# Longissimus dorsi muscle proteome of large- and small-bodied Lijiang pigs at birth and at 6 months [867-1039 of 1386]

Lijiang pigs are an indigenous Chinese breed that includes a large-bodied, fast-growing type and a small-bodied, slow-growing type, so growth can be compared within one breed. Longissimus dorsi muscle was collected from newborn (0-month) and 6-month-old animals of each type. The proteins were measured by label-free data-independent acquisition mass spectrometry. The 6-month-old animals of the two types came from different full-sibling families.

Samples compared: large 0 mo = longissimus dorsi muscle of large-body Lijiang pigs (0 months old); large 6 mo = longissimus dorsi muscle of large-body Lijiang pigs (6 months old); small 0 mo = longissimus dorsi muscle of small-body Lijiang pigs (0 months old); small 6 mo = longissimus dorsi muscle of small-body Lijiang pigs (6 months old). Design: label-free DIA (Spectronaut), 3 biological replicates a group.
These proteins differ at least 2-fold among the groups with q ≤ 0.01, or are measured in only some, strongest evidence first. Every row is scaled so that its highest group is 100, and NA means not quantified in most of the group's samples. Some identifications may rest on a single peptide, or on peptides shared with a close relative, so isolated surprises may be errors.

id	name	large 0 mo	large 6 mo	small 0 mo	small 6 mo
RBBP9	RB binding protein 9, serine hydrolase	33	100	32	80
MYH7	Myosin-7	29	100	46	72
FHL3	four and a half LIM domains 3	41	100	49	92
MLEC	malectin	38	100	40	86
ENSSSCP00000056360.2		100	51	70	39
RASA1	RAS p21 protein activator 1	100	35	76	74
THOC1	THO complex 1	100	37	76	46
ENSSSCP00000080641.1		43	100	56	85
POLR2I	DNA-directed RNA polymerase II subunit RPB9	78	50	100	34
ENSSSCP00000045834.1	laminin subunit alpha 2	95	32	100	51
ENSSSCP00000048297.2	SUZ RNA binding domain containing 1	39	92	45	100
ENSSSCP00000022701.4		47	28	28	100
PPME1	protein phosphatase methylesterase 1	51	100	42	87
ASAH1	N-acylsphingosine amidohydrolase 1	30	59	41	100
ENSSSCP00000013652.3		80	46	100	45
COMT	catechol-O-methyltransferase	100	49	72	41
OAS2	2'-5'-oligoadenylate synthetase 2	30	88	34	100
RNF123	ring finger protein 123	45	95	51	100
HRC	histidine rich calcium binding protein	35	100	45	86
RCC2	regulator of chromosome condensation 2	47	NA	32	100
ARFGAP1	ADP ribosylation factor GTPase activating protein 1	35	NA	100	75
VCP	valosin containing protein	46	75	45	100
ACADSB	acyl-CoA dehydrogenase short/branched chain	96	56	100	34
ARMH3	armadillo like helical domain containing 3	48	92	43	100
FDPS	farnesyl diphosphate synthase	47	99	56	100
RPS27A	ribosomal protein S27a	46	81	56	100
COL5A2	collagen type V alpha 2 chain	65	50	100	26
ACADL	Long-chain specific acyl-CoA dehydrogenase, mitochondrial	70	32	100	47
ENSSSCP00000017302.4		62	78	100	30
ENSSSCP00000027892.3	pterin-4 alpha-carbinolamine dehydratase 2	100	36	80	93
ENSSSCP00000034253.2		93	44	100	53
LRPPRC	leucine rich pentatricopeptide repeat containing	100	45	89	48
ENSSSCP00000048536.2	syndecan 4	100	NA	54	30
PSMD5	proteasome 26S subunit, non-ATPase 5	47	77	43	100
ALDH9A1	4-trimethylaminobutyraldehyde dehydrogenase	49	100	50	94
PSMA4	proteasome 20S subunit alpha 4	47	99	48	100
CLTA	clathrin light chain A	100	52	70	37
BCAP29	B cell receptor associated protein 29	42	89	48	100
PRCC	proline rich mitotic checkpoint control factor	72	26	100	40
MYL7	Myosin regulatory light chain 2, atrial isoform	35	84	37	100
DHODH	dihydroorotate dehydrogenase (quinone)	36	44	100	65
MAP1LC3A	microtubule associated protein 1 light chain 3 alpha	75	42	100	37
PDCD5	programmed cell death 5	47	100	48	98
PPP3CA	protein phosphatase 3 catalytic subunit alpha	42	100	50	80
ESAM	endothelial cell adhesion molecule	100	28	87	39
PAICS	phosphoribosylaminoimidazole carboxylase and phosphoribosylaminoimidazolesuccinocarboxamide synthase	100	87	89	32
COX7A2L	cytochrome c oxidase subunit 7A2 like	70	42	100	42
DUSP28	dual specificity phosphatase 28	62	100	42	71
METTL13	methyltransferase 13, eEF1A lysine and N-terminal methyltransferase	48	100	35	86
NFATC3	nuclear factor of activated T cells 3	30	NA	45	100
PPP1CC	protein phosphatase 1 catalytic subunit gamma	46	100	50	64
PRELP	proline and arginine rich end leucine rich repeat protein	44	100	79	61
TXNDC5	thioredoxin domain containing 5	100	44	64	33
USP9X	ubiquitin specific peptidase 9 X-linked	61	81	44	100
EIF2S3B	eukaryotic translation initiation factor 2 subunit gamma B	44	65	36	100
CTDP1	CTD phosphatase subunit 1	100	31	53	31
FKBP9	FKBP prolyl isomerase 9	100	39	58	31
PALS1	protein associated with LIN7 1, MAGUK p55 family member	38	100	32	NA
CRK	CRK proto-oncogene, adaptor protein	100	40	83	45
DBT	dihydrolipoamide branched chain transacylase E2	75	44	100	43
ACACA	acetyl-CoA carboxylase alpha	28	100	31	61
PFKL	phosphofructokinase, liver type	100	44	95	44
ZC3H15	zinc finger CCCH-type containing 15	36	55	47	100
NME1	NME/NM23 nucleoside diphosphate kinase 1	100	60	93	45
ENSSSCP00000021371.2	inhibitor of carbonic anhydrase	47	95	35	100
COX17	cytochrome c oxidase copper chaperone COX17	100	41	87	69
SEPSECS	Sep (O-phosphoserine) tRNA:Sec (selenocysteine) tRNA synthase	36	100	38	72
DIS3	DIS3 homolog, exosome endoribonuclease and 3'-5' exoribonuclease	100	60	71	31
FLNC	filamin C	44	100	55	87
ENSSSCP00000061829.1	DEK proto-onco	100	45	96	61
PSME4	proteasome activator subunit 4	52	65	39	100
ENSSSCP00000017534.4		100	38	74	61
TSC22D4	TSC22 domain family member 4	100	60	83	42
SRM	spermidine synthase	100	42	100	53
PVALB	parvalbumin	NA	68	18	100
COX6A1	cytochrome c oxidase subunit 6A1	100	49	88	32
NAGLU	N-acetyl-alpha-glucosaminidase	100	42	98	46
ENSSSCP00000017078.4		33	100	29	79
DCXR	dicarbonyl and L-xylulose reductase	100	77	98	30
MRPS28	mitochondrial ribosomal protein S28	86	51	100	47
SSB	small RNA binding exonuclease protection factor La	95	41	100	60
MT-ATP6	ATP synthase F(0) complex subunit a	66	40	100	45
SNAP29	synaptosome associated protein 29	43	85	39	100
NUDT21	nudix hydrolase 21	100	45	93	48
PRPF8	pre-mRNA processing factor 8	100	46	92	52
ENSSSCP00000005817.4		63	36	100	57
DCPS	m7GpppX diphosphatase	100	50	89	49
AQP1	aquaporin 1 (Colton blood group)	100	35	96	60
ENSSSCP00000041408.2		42	98	62	100
ENSSSCP00000050393.2		100	54	85	47
GLB1	galactosidase beta 1	100	42	85	39
NID1	nidogen 1	100	38	89	54
SEC61G	SEC61 translocon subunit gamma	100	51	81	39
ENSSSCP00000025461.3		57	100	44	100
ENSSSCP00000076484.1	matrix remodeling associated 7	89	49	100	40
GOT1	Aspartate aminotransferase, cytoplasmic	36	83	63	100
NT5E	5'-nucleotidase ecto	95	50	100	30
MDH1	Malate dehydrogenase, cytoplasmic	42	83	56	100
CYSTM1	cysteine rich transmembrane module containing 1	32	65	41	100
LMOD1	leiomodin 1	36	80	81	100
SNRPC	small nuclear ribonucleoprotein polypeptide C	100	40	72	42
HINT1	histidine triad nucleotide binding protein 1	42	66	46	100
FBLIM1	filamin binding LIM protein 1	89	41	100	35
CHMP4B	charged multivesicular body protein 4B	44	79	44	100
COPS8	COP9 signalosome subunit 8	44	91	63	100
LPIN1	lipin 1	34	52	28	100
HSPB11	heat shock protein family B (small) member 11	100	39	71	44
TPR	translocated promoter region, nuclear basket protein	100	45	82	64
TANGO2	transport and golgi organization 2 homolog	100	34	79	50
LGMN	legumain	100	36	63	42
CAMK2A	calcium/calmodulin dependent protein kinase II alpha	47	100	50	91
UGDH	UDP-glucose 6-dehydrogenase	100	91	91	40
AP4S1	adaptor related protein complex 4 subunit sigma 1	100	36	66	50
ENSSSCP00000041779.2		55	38	100	51
MRPL24	mitochondrial ribosomal protein L24	70	38	100	32
TLN1	talin 1	100	46	75	48
MTHFD1	methylenetetrahydrofolate dehydrogenase, cyclohydrolase and formyltetrahydrofolate synthetase 1	100	55	82	40
IRF2BPL	interferon regulatory factor 2 binding protein like	94	30	100	NA
ENSSSCP00000079413.1		37	89	52	100
ARPP19	cAMP-regulated phosphoprotein 19	44	100	52	99
DHX15	DEAH-box helicase 15	100	45	90	62
BUB3	BUB3 mitotic checkpoint protein	100	44	83	52
RAB8B	RAB8B, member RAS onco family	100	52	71	45
FAM98A	family with sequence similarity 98 member A	36	51	41	100
CPT2	carnitine palmitoyltransferase 2	59	42	100	42
AASS	aminoadipate-semialdehyde synthase	100	75	86	32
TIMM23B	translocase of inner mitochondrial membrane 23 homolog B	80	35	100	34
PALM	paralemmin	100	44	99	38
ENSSSCP00000037568.2		87	39	100	62
NAPG	NSF attachment protein gamma	48	100	58	99
SRSF10	serine and arginine rich splicing factor 10	100	40	86	64
CUL2	cullin 2	58	100	50	96
RPS7	ribosomal protein S7	92	41	100	52
MRPS27	mitochondrial ribosomal protein S27	69	43	100	30
ENSSSCP00000031752.2		46	94	51	100
MED20	mediator complex subunit 20	37	NA	47	100
TXNRD2	thioredoxin reductase 2	55	50	100	37
RAB21	RAB21, member RAS oncogene family	44	100	44	60
CUL1	cullin 1	53	85	49	100
BCKDHA	branched chain keto acid dehydrogenase E1 subunit alpha	88	86	100	45
MANF	mesencephalic astrocyte derived neurotrophic factor	44	65	55	100
F10	coagulation factor X	49	89	32	100
FAM114A2	family with sequence similarity 114 member A2	49	100	47	82
PPP2CB	protein phosphatase 2 catalytic subunit beta	63	100	47	78
ERAP1	endoplasmic reticulum aminopeptidase 1	42	100	48	89
C5	complement C5	40	100	37	73
CKB	creatine kinase B	86	45	100	44
NDUFB11	NADH:ubiquinone oxidoreductase subunit B11	55	43	100	47
HNRNPR	heteroous nuclear ribonucleoprotein R	100	38	86	58
ADIRF	adiposis regulatory factor	75	100	43	32
SART3	spliceosome associated factor 3, U4/U6 recycling protein	100	39	92	36
FHL1	four and a half LIM domains 1	36	100	46	71
ECH1	enoyl-CoA hydratase 1	49	40	100	52
ENSSSCP00000035120.3		44	100	51	85
ACOX3	acyl-CoA oxidase 3, pristanoyl	31	NA	52	100
PTGES3L	prostaglandin E synthase 3 like	38	100	44	78
CBX3	chromobox 3	100	44	86	53
FAM185A	family with sequence similarity 185 member A	36	NA	100	NA
TMED5	transmembrane p24 trafficking protein 5	50	77	48	100
MATN2	matrilin 2	79	39	100	30
LPP	LIM domain containing preferred translocation partner in lipoma	100	55	86	46
TUBB2A	tubulin beta 2A class IIa	100	45	60	39
VAT1	vesicle amine transport 1	98	68	100	44
DCUN1D4	defective in cullin neddylation 1 domain containing 4	45	100	45	100
CHMP2B	charged multivesicular body protein 2B	45	100	56	90
ENSSSCP00000012965.2		53	83	47	100
CDC34	cell division cycle 34, ubiqiutin conjugating enzyme	56	94	40	100
POLR2F	RNA polymerase II, I and III subunit F	100	42	95	50
TPP1	tripeptidyl peptidase 1	100	38	66	64
PTCD3	pentatricopeptide repeat domain 3	86	41	100	41
CAPN1	calpain 1	56	98	49	100
UEVLD	UEV and lactate/malate dehyrogenase domains	41	100	49	80
HCLS1	hematopoietic cell-specific Lyn substrate 1	37	100	41	74